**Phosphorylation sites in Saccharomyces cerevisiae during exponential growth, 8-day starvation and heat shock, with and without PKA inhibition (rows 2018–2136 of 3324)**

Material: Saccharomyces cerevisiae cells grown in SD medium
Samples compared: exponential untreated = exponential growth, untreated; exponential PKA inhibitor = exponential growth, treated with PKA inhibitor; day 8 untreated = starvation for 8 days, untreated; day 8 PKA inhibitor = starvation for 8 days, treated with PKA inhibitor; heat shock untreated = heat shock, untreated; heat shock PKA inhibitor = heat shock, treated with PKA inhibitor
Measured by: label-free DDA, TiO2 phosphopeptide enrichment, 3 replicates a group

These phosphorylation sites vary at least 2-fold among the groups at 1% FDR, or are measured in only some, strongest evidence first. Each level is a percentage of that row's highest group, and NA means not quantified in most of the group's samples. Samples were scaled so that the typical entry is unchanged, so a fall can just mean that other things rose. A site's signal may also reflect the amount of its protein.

NMA1 S113 and/or S117, Nicotinamide/nicotinic acid mononucleotide adenylyltransferase 1 [Q06178] — exponential untreated = NA, exponential PKA inhibitor = NA, day 8 untreated = 100, day 8 PKA inhibitor = 20, heat shock untreated = 23, heat shock PKA inhibitor = NA
DNM1 S629, Dynamin-related protein DNM1 [P54861] — exponential untreated = 100, exponential PKA inhibitor = 85, day 8 untreated = 25, day 8 PKA inhibitor = 19, heat shock untreated = NA, heat shock PKA inhibitor = 24
YNL115C S56, Uncharacterized vacuolar membrane protein YNL115C [P53925] — exponential untreated = 23, exponential PKA inhibitor = 25, day 8 untreated = 71, day 8 PKA inhibitor = 100, heat shock untreated = 43, heat shock PKA inhibitor = NA
PHM7 S804, Phosphate metabolism protein 7 [Q12252] — exponential untreated = NA, exponential PKA inhibitor = 100, day 8 untreated = NA, day 8 PKA inhibitor = NA, heat shock untreated = 28, heat shock PKA inhibitor = 67
NTE1 S634, Lysophospholipase NTE1 [Q04958] — exponential untreated = 100, exponential PKA inhibitor = 98, day 8 untreated = 21, day 8 PKA inhibitor = 50, heat shock untreated = 26, heat shock PKA inhibitor = 38
NOT3 S322, General negative regulator of transcription subunit 3 [P06102] — exponential untreated = 60, exponential PKA inhibitor = 27, day 8 untreated = 70, day 8 PKA inhibitor = 28, heat shock untreated = 100, heat shock PKA inhibitor = 75
VRP1 S762, Verprolin [P37370] — exponential untreated = 86, exponential PKA inhibitor = 100, day 8 untreated = 19, day 8 PKA inhibitor = 46, heat shock untreated = NA, heat shock PKA inhibitor = 33
NEW1 S1146, [NU+] prion formation protein 1 [Q08972] — exponential untreated = 26, exponential PKA inhibitor = 45, day 8 untreated = 95, day 8 PKA inhibitor = NA, heat shock untreated = 100, heat shock PKA inhibitor = 74
PMA2 S940 and/or T941, Plasma membrane ATPase 2 [P19657] — exponential untreated = 23, exponential PKA inhibitor = 24, day 8 untreated = 81, day 8 PKA inhibitor = 100, heat shock untreated = 45, heat shock PKA inhibitor = 23
DBP2 S88, ATP-dependent RNA helicase DBP2 [P24783] — exponential untreated = 38, exponential PKA inhibitor = 34, day 8 untreated = NA, day 8 PKA inhibitor = NA, heat shock untreated = 100, heat shock PKA inhibitor = 82
SIP1 S497, SNF1 protein kinase subunit beta-1 [P32578] — exponential untreated = 15, exponential PKA inhibitor = 43, day 8 untreated = 18, day 8 PKA inhibitor = 100, heat shock untreated = 80, heat shock PKA inhibitor = 100
IPT1 S380, Inositolphosphotransferase 1 [P38954] — exponential untreated = 17, exponential PKA inhibitor = 51, day 8 untreated = NA, day 8 PKA inhibitor = NA, heat shock untreated = 100, heat shock PKA inhibitor = 74
HBT1 S182, Protein HBT1 [Q07653] — exponential untreated = NA, exponential PKA inhibitor = NA, day 8 untreated = 30, day 8 PKA inhibitor = 100, heat shock untreated = NA, heat shock PKA inhibitor = NA
HOS4 S698, Protein HOS4 [P40480] — exponential untreated = 21, exponential PKA inhibitor = 28, day 8 untreated = 84, day 8 PKA inhibitor = 100, heat shock untreated = NA, heat shock PKA inhibitor = NA
TAF4 S49, Transcription initiation factor TFIID subunit 4 [P50105] — exponential untreated = 85, exponential PKA inhibitor = 100, day 8 untreated = 22, day 8 PKA inhibitor = 69, heat shock untreated = 90, heat shock PKA inhibitor = 77
MSG5 T170, Tyrosine-protein phosphatase MSG5 [P38590] — exponential untreated = 100, exponential PKA inhibitor = 47, day 8 untreated = NA, day 8 PKA inhibitor = NA, heat shock untreated = 21, heat shock PKA inhibitor = 18
DOT6 S491, Transcriptional regulatory protein DOT6 [P40059] — exponential untreated = 79, exponential PKA inhibitor = 38, day 8 untreated = NA, day 8 PKA inhibitor = NA, heat shock untreated = 100, heat shock PKA inhibitor = 39
RIM15 S1766, Serine/threonine-protein kinase RIM15 [P43565] — exponential untreated = NA, exponential PKA inhibitor = NA, day 8 untreated = 100, day 8 PKA inhibitor = 25, heat shock untreated = NA, heat shock PKA inhibitor = NA
TFC1 S617, Transcription factor tau 95 kDa subunit [P32367] — exponential untreated = NA, exponential PKA inhibitor = NA, day 8 untreated = 100, day 8 PKA inhibitor = NA, heat shock untreated = 17, heat shock PKA inhibitor = 27
TPS2 S890, Trehalose-phosphatase [P31688] — exponential untreated = 56, exponential PKA inhibitor = 72, day 8 untreated = NA, day 8 PKA inhibitor = 27, heat shock untreated = 20, heat shock PKA inhibitor = 100
FAB1 S1938, 1-phosphatidylinositol 3-phosphate 5-kinase FAB1 [P34756] — exponential untreated = 20, exponential PKA inhibitor = 68, day 8 untreated = NA, day 8 PKA inhibitor = NA, heat shock untreated = 100, heat shock PKA inhibitor = 61
EIS1 S681, Eisosome protein 1 [Q05050] — exponential untreated = 37, exponential PKA inhibitor = 24, day 8 untreated = 100, day 8 PKA inhibitor = 94, heat shock untreated = 30, heat shock PKA inhibitor = 42
RGC1 S813 and/or T817, Regulator of the glycerol channel 1 [Q06108] — exponential untreated = 100, exponential PKA inhibitor = NA, day 8 untreated = 17, day 8 PKA inhibitor = NA, heat shock untreated = 91, heat shock PKA inhibitor = NA
BBP1 S73, Spindle pole component BBP1 [Q12365] — exponential untreated = 100, exponential PKA inhibitor = 71, day 8 untreated = 28, day 8 PKA inhibitor = 34, heat shock untreated = 83, heat shock PKA inhibitor = 70
UTP14 S500, U3 small nucleolar RNA-associated protein 14 [Q04500] — exponential untreated = 100, exponential PKA inhibitor = 61, day 8 untreated = NA, day 8 PKA inhibitor = 18, heat shock untreated = 41, heat shock PKA inhibitor = 46
WAR1 S126, Weak acid resistance protein 1 [Q03631] — exponential untreated = NA, exponential PKA inhibitor = 35, day 8 untreated = 79, day 8 PKA inhibitor = 6, heat shock untreated = 100, heat shock PKA inhibitor = 91
VAN1 S25, Mannan polymerase I complex VAN1 subunit [P23642] — exponential untreated = 100, exponential PKA inhibitor = 45, day 8 untreated = 23, day 8 PKA inhibitor = 38, heat shock untreated = 38, heat shock PKA inhibitor = NA
YML119W S310, Uncharacterized protein YML119W [Q03208] — exponential untreated = 100, exponential PKA inhibitor = 64, day 8 untreated = NA, day 8 PKA inhibitor = NA, heat shock untreated = 25, heat shock PKA inhibitor = 22
PTK2 S59, Serine/threonine-protein kinase PTK2/STK2 [P47116] — exponential untreated = 35, exponential PKA inhibitor = 28, day 8 untreated = 97, day 8 PKA inhibitor = 100, heat shock untreated = 27, heat shock PKA inhibitor = NA
ATG29 S97, Autophagy-related protein 29 [Q12092] — exponential untreated = NA, exponential PKA inhibitor = NA, day 8 untreated = 100, day 8 PKA inhibitor = 22, heat shock untreated = NA, heat shock PKA inhibitor = NA
HOF1 S478, Cytokinesis protein 2 [Q05080] — exponential untreated = 100, exponential PKA inhibitor = 43, day 8 untreated = NA, day 8 PKA inhibitor = NA, heat shock untreated = 47, heat shock PKA inhibitor = 25
CET1 S15, mRNA-capping enzyme subunit beta [O13297] — exponential untreated = 100, exponential PKA inhibitor = 23, day 8 untreated = 52, day 8 PKA inhibitor = 67, heat shock untreated = 25, heat shock PKA inhibitor = 19
RTG1 S52, Retrograde regulation protein 1 [P32607] — exponential untreated = 19, exponential PKA inhibitor = 23, day 8 untreated = 100, day 8 PKA inhibitor = 17, heat shock untreated = NA, heat shock PKA inhibitor = NA
INP53 T1061, Polyphosphatidylinositol phosphatase INP53 [Q12271] — exponential untreated = NA, exponential PKA inhibitor = 24, day 8 untreated = 100, day 8 PKA inhibitor = 39, heat shock untreated = 22, heat shock PKA inhibitor = 48
SIS2 S47, Phosphopantothenoylcysteine decarboxylase subunit SIS2 [P36024] — exponential untreated = 79, exponential PKA inhibitor = 22, day 8 untreated = 38, day 8 PKA inhibitor = 21, heat shock untreated = 100, heat shock PKA inhibitor = 60
SIS2 S56, Phosphopantothenoylcysteine decarboxylase subunit SIS2 [P36024] — exponential untreated = 100, exponential PKA inhibitor = 38, day 8 untreated = 32, day 8 PKA inhibitor = NA, heat shock untreated = 86, heat shock PKA inhibitor = 32
YER079W S41, Uncharacterized protein YER079W [P40052] — exponential untreated = 25, exponential PKA inhibitor = 100, day 8 untreated = 34, day 8 PKA inhibitor = 89, heat shock untreated = 25, heat shock PKA inhibitor = 65
YNL195C S207, Uncharacterized protein YNL195C [P40168] — exponential untreated = NA, exponential PKA inhibitor = NA, day 8 untreated = 20, day 8 PKA inhibitor = 100, heat shock untreated = NA, heat shock PKA inhibitor = NA
SRP68 S572, Signal recognition particle subunit SRP68 [P38687] — exponential untreated = 23, exponential PKA inhibitor = 54, day 8 untreated = 75, day 8 PKA inhibitor = NA, heat shock untreated = 100, heat shock PKA inhibitor = 71
SND1 S706, SRP-independent targeting protein 1 [Q04007] — exponential untreated = 100, exponential PKA inhibitor = 49, day 8 untreated = 84, day 8 PKA inhibitor = 28, heat shock untreated = 39, heat shock PKA inhibitor = 19
RPC82 S394, DNA-directed RNA polymerase III subunit RPC3 [P32349] — exponential untreated = 100, exponential PKA inhibitor = 77, day 8 untreated = NA, day 8 PKA inhibitor = NA, heat shock untreated = 23, heat shock PKA inhibitor = 58
NYV1 S197, Vacuolar v-SNARE NYV1 [Q12255] — exponential untreated = 84, exponential PKA inhibitor = 87, day 8 untreated = NA, day 8 PKA inhibitor = 20, heat shock untreated = 72, heat shock PKA inhibitor = 100
HNM1 S22, Choline transporter [P19807] — exponential untreated = 24, exponential PKA inhibitor = 12, day 8 untreated = NA, day 8 PKA inhibitor = NA, heat shock untreated = 66, heat shock PKA inhibitor = 100
INN1 S363, Ingression protein 1 [P53901] — exponential untreated = NA, exponential PKA inhibitor = 6, day 8 untreated = 100, day 8 PKA inhibitor = NA, heat shock untreated = NA, heat shock PKA inhibitor = NA
PDR5 S837 and/or S840, Pleiotropic ABC efflux transporter of multiple drugs [P33302] — exponential untreated = 29, exponential PKA inhibitor = 28, day 8 untreated = NA, day 8 PKA inhibitor = NA, heat shock untreated = 75, heat shock PKA inhibitor = 100
SWA2 S48, Auxilin-like clathrin uncoating factor SWA2 [Q06677] — exponential untreated = NA, exponential PKA inhibitor = NA, day 8 untreated = 100, day 8 PKA inhibitor = 23, heat shock untreated = NA, heat shock PKA inhibitor = NA
BNI1 S311, Protein BNI1 [P41832] — exponential untreated = 100, exponential PKA inhibitor = 42, day 8 untreated = 42, day 8 PKA inhibitor = 60, heat shock untreated = 21, heat shock PKA inhibitor = 20
YPK2 S72, Serine/threonine-protein kinase YPK2/YKR2 [P18961] — exponential untreated = 17, exponential PKA inhibitor = NA, day 8 untreated = 29, day 8 PKA inhibitor = 100, heat shock untreated = NA, heat shock PKA inhibitor = NA
PKC1 S226, Protein kinase C-like 1 [P24583] — exponential untreated = 23, exponential PKA inhibitor = 20, day 8 untreated = 30, day 8 PKA inhibitor = 100, heat shock untreated = 23, heat shock PKA inhibitor = 25
HAA1 S490, Transcriptional activator HAA1 [Q12753] — exponential untreated = NA, exponential PKA inhibitor = 44, day 8 untreated = NA, day 8 PKA inhibitor = 29, heat shock untreated = 86, heat shock PKA inhibitor = 100
RTG3 S279, Retrograde regulation protein 3 [P38165] — exponential untreated = NA, exponential PKA inhibitor = NA, day 8 untreated = 100, day 8 PKA inhibitor = 75, heat shock untreated = NA, heat shock PKA inhibitor = 22
CCC1 S68, Protein CCC1 [P47818] — exponential untreated = 65, exponential PKA inhibitor = 54, day 8 untreated = 100, day 8 PKA inhibitor = 31, heat shock untreated = 55, heat shock PKA inhibitor = 26
OSH2 S445, Oxysterol-binding protein homolog 2 [Q12451] — exponential untreated = 54, exponential PKA inhibitor = 67, day 8 untreated = NA, day 8 PKA inhibitor = 25, heat shock untreated = 74, heat shock PKA inhibitor = 100
REG1 S421, Resistance to glucose repression protein 1 [Q00816] — exponential untreated = 100, exponential PKA inhibitor = 65, day 8 untreated = NA, day 8 PKA inhibitor = NA, heat shock untreated = NA, heat shock PKA inhibitor = 23
MET30 S105, F-box protein MET30 [P39014] — exponential untreated = NA, exponential PKA inhibitor = NA, day 8 untreated = 22, day 8 PKA inhibitor = 100, heat shock untreated = NA, heat shock PKA inhibitor = NA
SPA2 S979, Protein SPA2 [P23201] — exponential untreated = 36, exponential PKA inhibitor = 18, day 8 untreated = 20, day 8 PKA inhibitor = 100, heat shock untreated = 59, heat shock PKA inhibitor = 51
YDR239C T724, Uncharacterized protein YDR239C [Q03780] — exponential untreated = 17, exponential PKA inhibitor = 20, day 8 untreated = NA, day 8 PKA inhibitor = NA, heat shock untreated = 100, heat shock PKA inhibitor = NA
NOT3 S450, General negative regulator of transcription subunit 3 [P06102] — exponential untreated = 100, exponential PKA inhibitor = 80, day 8 untreated = NA, day 8 PKA inhibitor = NA, heat shock untreated = 23, heat shock PKA inhibitor = 82
HRK1 S543, Serine/threonine-protein kinase HRK1 [Q08732] — exponential untreated = NA, exponential PKA inhibitor = NA, day 8 untreated = 100, day 8 PKA inhibitor = 25, heat shock untreated = NA, heat shock PKA inhibitor = NA
APM1 T161, AP-1 complex subunit mu-1-I [Q00776] — exponential untreated = NA, exponential PKA inhibitor = NA, day 8 untreated = 19, day 8 PKA inhibitor = 100, heat shock untreated = NA, heat shock PKA inhibitor = NA
PTK2 S752, Serine/threonine-protein kinase PTK2/STK2 [P47116] — exponential untreated = 70, exponential PKA inhibitor = 100, day 8 untreated = 16, day 8 PKA inhibitor = 34, heat shock untreated = 34, heat shock PKA inhibitor = 36
YLR419W S9, Putative ATP-dependent RNA helicase YLR419W [Q06698] — exponential untreated = 32, exponential PKA inhibitor = 30, day 8 untreated = 100, day 8 PKA inhibitor = 58, heat shock untreated = 25, heat shock PKA inhibitor = 20
OSH2 S496, Oxysterol-binding protein homolog 2 [Q12451] — exponential untreated = NA, exponential PKA inhibitor = 100, day 8 untreated = NA, day 8 PKA inhibitor = 75, heat shock untreated = 19, heat shock PKA inhibitor = 17
VHS2 S61, Protein VHS2 [P40463] — exponential untreated = 75, exponential PKA inhibitor = 61, day 8 untreated = NA, day 8 PKA inhibitor = 19, heat shock untreated = 49, heat shock PKA inhibitor = 100
TFB3 T258, RNA polymerase II transcription factor B subunit 3 [Q03290] — exponential untreated = 50, exponential PKA inhibitor = 15, day 8 untreated = 100, day 8 PKA inhibitor = 68, heat shock untreated = 78, heat shock PKA inhibitor = NA
ENP2 S529, Ribosome biogenesis protein ENP2 [P48234] — exponential untreated = 81, exponential PKA inhibitor = 61, day 8 untreated = 37, day 8 PKA inhibitor = 27, heat shock untreated = 77, heat shock PKA inhibitor = 100
BOI2 S28, BEM1-interacting protein 2 [P39969] — exponential untreated = 88, exponential PKA inhibitor = 48, day 8 untreated = 30, day 8 PKA inhibitor = 44, heat shock untreated = 100, heat shock PKA inhibitor = 59
MSC3 S363, Meiotic sister-chromatid recombination protein 3 [Q05812] — exponential untreated = 25, exponential PKA inhibitor = 44, day 8 untreated = 75, day 8 PKA inhibitor = 100, heat shock untreated = 54, heat shock PKA inhibitor = 47
TY1B-PL T965, Transposon Ty1-PL Gag-Pol polyprotein [Q12414] — exponential untreated = 51, exponential PKA inhibitor = 23, day 8 untreated = 33, day 8 PKA inhibitor = NA, heat shock untreated = 100, heat shock PKA inhibitor = 92
EFR3 S740, Protein EFR3 [Q03653] — exponential untreated = 36, exponential PKA inhibitor = 100, day 8 untreated = 16, day 8 PKA inhibitor = 89, heat shock untreated = 82, heat shock PKA inhibitor = 33
PAH1 S814, Phosphatidic acid phosphohydrolase 1 [P32567] — exponential untreated = 38, exponential PKA inhibitor = 79, day 8 untreated = 25, day 8 PKA inhibitor = 43, heat shock untreated = 83, heat shock PKA inhibitor = 100
SEG1 S66, Eisosome protein SEG1 [Q04279] — exponential untreated = 67, exponential PKA inhibitor = 65, day 8 untreated = 28, day 8 PKA inhibitor = 62, heat shock untreated = 100, heat shock PKA inhibitor = 55
SEC16 S1611, COPII coat assembly protein SEC16 [P48415] — exponential untreated = 100, exponential PKA inhibitor = NA, day 8 untreated = NA, day 8 PKA inhibitor = 24, heat shock untreated = 89, heat shock PKA inhibitor = 38
BEM3 S206, GTPase-activating protein BEM3 [P32873] — exponential untreated = 100, exponential PKA inhibitor = 22, day 8 untreated = NA, day 8 PKA inhibitor = NA, heat shock untreated = 15, heat shock PKA inhibitor = NA
SIP1 S630 and/or S636, SNF1 protein kinase subunit beta-1 [P32578] — exponential untreated = 77, exponential PKA inhibitor = 36, day 8 untreated = 75, day 8 PKA inhibitor = 100, heat shock untreated = 45, heat shock PKA inhibitor = 29
PRK1 S428 and/or S431, Actin-regulating kinase PRK1 [P40494] — exponential untreated = NA, exponential PKA inhibitor = 100, day 8 untreated = NA, day 8 PKA inhibitor = NA, heat shock untreated = 16, heat shock PKA inhibitor = NA
RPC19 T15, DNA-directed RNA polymerases I and III subunit RPAC2 [P28000] — exponential untreated = 23, exponential PKA inhibitor = 22, day 8 untreated = 100, day 8 PKA inhibitor = 80, heat shock untreated = 22, heat shock PKA inhibitor = 45
SNT1 S92, Probable DNA-binding protein SNT1 [P25357] — exponential untreated = 17, exponential PKA inhibitor = 100, day 8 untreated = 74, day 8 PKA inhibitor = 95, heat shock untreated = 23, heat shock PKA inhibitor = 31
PCL7 S31, PHO85 cyclin-7 [P40186] — exponential untreated = 17, exponential PKA inhibitor = NA, day 8 untreated = 61, day 8 PKA inhibitor = 100, heat shock untreated = 71, heat shock PKA inhibitor = 61
RBS1 S435, RNA-binding suppressor of PAS kinase protein 1 [Q05672] — exponential untreated = 100, exponential PKA inhibitor = 45, day 8 untreated = NA, day 8 PKA inhibitor = 16, heat shock untreated = 49, heat shock PKA inhibitor = 63
VTC3 S621, Vacuolar transporter chaperone 3 complex subunit 3 [Q02725] — exponential untreated = 66, exponential PKA inhibitor = 78, day 8 untreated = 54, day 8 PKA inhibitor = 22, heat shock untreated = 100, heat shock PKA inhibitor = 68
PRP19 S141, Pre-mRNA-processing factor 19 [P32523] — exponential untreated = NA, exponential PKA inhibitor = 100, day 8 untreated = NA, day 8 PKA inhibitor = 28, heat shock untreated = NA, heat shock PKA inhibitor = 26
FUN12 S397, Eukaryotic translation initiation factor 5B [P39730] — exponential untreated = 77, exponential PKA inhibitor = NA, day 8 untreated = 39, day 8 PKA inhibitor = 22, heat shock untreated = 100, heat shock PKA inhibitor = 32
YRM1 S12, Zinc finger transcription factor YRM1 [Q12340] — exponential untreated = 34, exponential PKA inhibitor = 26, day 8 untreated = 49, day 8 PKA inhibitor = 100, heat shock untreated = 33, heat shock PKA inhibitor = 91
GAT1 S262, Transcriptional regulatory protein GAT1 [P43574] — exponential untreated = 25, exponential PKA inhibitor = 33, day 8 untreated = 69, day 8 PKA inhibitor = 100, heat shock untreated = 28, heat shock PKA inhibitor = 39
YBL086C S439, Uncharacterized protein YBL086C [P38177] — exponential untreated = 72, exponential PKA inhibitor = 48, day 8 untreated = NA, day 8 PKA inhibitor = 18, heat shock untreated = 100, heat shock PKA inhibitor = 87
HSP12 S21, 12 kDa heat shock protein [P22943] — exponential untreated = 27, exponential PKA inhibitor = 53, day 8 untreated = 83, day 8 PKA inhibitor = 100, heat shock untreated = 60, heat shock PKA inhibitor = 95
YHP1 S325, Homeobox protein YHP1 [Q04116] — exponential untreated = 100, exponential PKA inhibitor = 19, day 8 untreated = NA, day 8 PKA inhibitor = NA, heat shock untreated = NA, heat shock PKA inhibitor = NA
ASK10 S638, Activator of SKN7 protein 10 [P48361] — exponential untreated = 60, exponential PKA inhibitor = 61, day 8 untreated = 18, day 8 PKA inhibitor = NA, heat shock untreated = 73, heat shock PKA inhibitor = 100
TIF4631 S178, Eukaryotic initiation factor 4F subunit p150 [P39935] — exponential untreated = NA, exponential PKA inhibitor = NA, day 8 untreated = 100, day 8 PKA inhibitor = 21, heat shock untreated = NA, heat shock PKA inhibitor = NA
CBF5 S47, H/ACA ribonucleoprotein complex subunit CBF5 [P33322] — exponential untreated = 22, exponential PKA inhibitor = 16, day 8 untreated = 100, day 8 PKA inhibitor = NA, heat shock untreated = NA, heat shock PKA inhibitor = 28
LAM5 S106, Membrane-anchored lipid-binding protein LAM5 [P43560] — exponential untreated = 23, exponential PKA inhibitor = 57, day 8 untreated = 100, day 8 PKA inhibitor = 34, heat shock untreated = 31, heat shock PKA inhibitor = 62
RTG3 S142, Retrograde regulation protein 3 [P38165] — exponential untreated = 83, exponential PKA inhibitor = 100, day 8 untreated = 25, day 8 PKA inhibitor = 60, heat shock untreated = 60, heat shock PKA inhibitor = 62
GLE2 S81, mRNA export factor GLE2 [P40066] — exponential untreated = NA, exponential PKA inhibitor = NA, day 8 untreated = NA, day 8 PKA inhibitor = 100, heat shock untreated = 22, heat shock PKA inhibitor = 33
SEC16 S660, COPII coat assembly protein SEC16 [P48415] — exponential untreated = 100, exponential PKA inhibitor = 70, day 8 untreated = NA, day 8 PKA inhibitor = NA, heat shock untreated = NA, heat shock PKA inhibitor = 27
SEC9 S190, Protein transport protein SEC9 [P40357] — exponential untreated = 32, exponential PKA inhibitor = 68, day 8 untreated = 89, day 8 PKA inhibitor = 28, heat shock untreated = 100, heat shock PKA inhibitor = 74
DUT1 T89, Deoxyuridine 5'-triphosphate nucleotidohydrolase [P33317] — exponential untreated = 21, exponential PKA inhibitor = 41, day 8 untreated = 100, day 8 PKA inhibitor = 65, heat shock untreated = 32, heat shock PKA inhibitor = NA
SRC1 S204, Inner nuclear membrane protein SRC1 [Q03707] — exponential untreated = 100, exponential PKA inhibitor = 44, day 8 untreated = 17, day 8 PKA inhibitor = 39, heat shock untreated = 98, heat shock PKA inhibitor = 18
SLA1 S437, Actin cytoskeleton-regulatory complex protein SLA1 [P32790] — exponential untreated = 100, exponential PKA inhibitor = 20, day 8 untreated = NA, day 8 PKA inhibitor = 16, heat shock untreated = 24, heat shock PKA inhibitor = 31
SMI1 S200, Cell wall assembly regulator SMI1 [P32566] — exponential untreated = 74, exponential PKA inhibitor = 98, day 8 untreated = 25, day 8 PKA inhibitor = 21, heat shock untreated = 100, heat shock PKA inhibitor = 33
RPN1 S187, 26S proteasome regulatory subunit RPN1 [P38764] — exponential untreated = 22, exponential PKA inhibitor = NA, day 8 untreated = 100, day 8 PKA inhibitor = 26, heat shock untreated = 49, heat shock PKA inhibitor = 25
HAS1 S14, ATP-dependent RNA helicase HAS1 [Q03532] — exponential untreated = 30, exponential PKA inhibitor = 22, day 8 untreated = 25, day 8 PKA inhibitor = 19, heat shock untreated = 100, heat shock PKA inhibitor = 70
ENT1 T386, Epsin-1 [Q12518] — exponential untreated = 57, exponential PKA inhibitor = 23, day 8 untreated = NA, day 8 PKA inhibitor = 100, heat shock untreated = 27, heat shock PKA inhibitor = NA
GLO3 S216, ADP-ribosylation factor GTPase-activating protein GLO3 [P38682] — exponential untreated = NA, exponential PKA inhibitor = NA, day 8 untreated = 100, day 8 PKA inhibitor = 34, heat shock untreated = NA, heat shock PKA inhibitor = NA
PRP3 S17, U4/U6 small nuclear ribonucleoprotein PRP3 [Q03338] — exponential untreated = NA, exponential PKA inhibitor = NA, day 8 untreated = 27, day 8 PKA inhibitor = 100, heat shock untreated = NA, heat shock PKA inhibitor = NA
SES1 S74, Serine--tRNA ligase, cytoplasmic [P07284] — exponential untreated = NA, exponential PKA inhibitor = NA, day 8 untreated = NA, day 8 PKA inhibitor = NA, heat shock untreated = 100, heat shock PKA inhibitor = 24
VAC17 S269, vacuole-related protein 17 [P25591] — exponential untreated = 57, exponential PKA inhibitor = 19, day 8 untreated = 28, day 8 PKA inhibitor = 17, heat shock untreated = 100, heat shock PKA inhibitor = 44
RGC1 S481, Regulator of the glycerol channel 1 [Q06108] — exponential untreated = 42, exponential PKA inhibitor = 28, day 8 untreated = 100, day 8 PKA inhibitor = NA, heat shock untreated = 45, heat shock PKA inhibitor = 67
YLR257W S66, Uncharacterized protein YLR257W [Q06146] — exponential untreated = 18, exponential PKA inhibitor = 22, day 8 untreated = 75, day 8 PKA inhibitor = 100, heat shock untreated = 54, heat shock PKA inhibitor = 48
KSP1 S624, Serine/threonine-protein kinase KSP1 [P38691] — exponential untreated = 100, exponential PKA inhibitor = 23, day 8 untreated = NA, day 8 PKA inhibitor = NA, heat shock untreated = 26, heat shock PKA inhibitor = 26
TSC11 S19, Target of rapamycin complex 2 subunit TSC11 [P40061] — exponential untreated = NA, exponential PKA inhibitor = NA, day 8 untreated = 24, day 8 PKA inhibitor = 33, heat shock untreated = 89, heat shock PKA inhibitor = 100
YDR341C S15, Arginine--tRNA ligase, cytoplasmic [Q05506] — exponential untreated = 100, exponential PKA inhibitor = NA, day 8 untreated = 35, day 8 PKA inhibitor = NA, heat shock untreated = NA, heat shock PKA inhibitor = 22
RPH1 S588, DNA damage-responsive transcriptional repressor RPH1 [P39956] — exponential untreated = 26, exponential PKA inhibitor = 29, day 8 untreated = 36, day 8 PKA inhibitor = 100, heat shock untreated = 27, heat shock PKA inhibitor = 51
NPR3 S1004, Nitrogen permease regulator 3 [P38742] — exponential untreated = NA, exponential PKA inhibitor = NA, day 8 untreated = 100, day 8 PKA inhibitor = 22, heat shock untreated = 22, heat shock PKA inhibitor = 26
BEM2 S1046, GTPase-activating protein BEM2/IPL2 [P39960] — exponential untreated = 100, exponential PKA inhibitor = 23, day 8 untreated = NA, day 8 PKA inhibitor = NA, heat shock untreated = 23, heat shock PKA inhibitor = 12
AIM21 T552, Altered inheritance of mitochondria protein 21 [P40563] — exponential untreated = NA, exponential PKA inhibitor = NA, day 8 untreated = 100, day 8 PKA inhibitor = 27, heat shock untreated = NA, heat shock PKA inhibitor = NA
PTK2 S57, Serine/threonine-protein kinase PTK2/STK2 [P47116] — exponential untreated = 24, exponential PKA inhibitor = 17, day 8 untreated = 93, day 8 PKA inhibitor = 100, heat shock untreated = 22, heat shock PKA inhibitor = 52
FAL1 S294, ATP-dependent RNA helicase FAL1 [Q12099] — exponential untreated = 100, exponential PKA inhibitor = NA, day 8 untreated = 86, day 8 PKA inhibitor = 22, heat shock untreated = 78, heat shock PKA inhibitor = 88
TIF4631 S251, Eukaryotic initiation factor 4F subunit p150 [P39935] — exponential untreated = 27, exponential PKA inhibitor = 24, day 8 untreated = 100, day 8 PKA inhibitor = 33, heat shock untreated = 51, heat shock PKA inhibitor = 88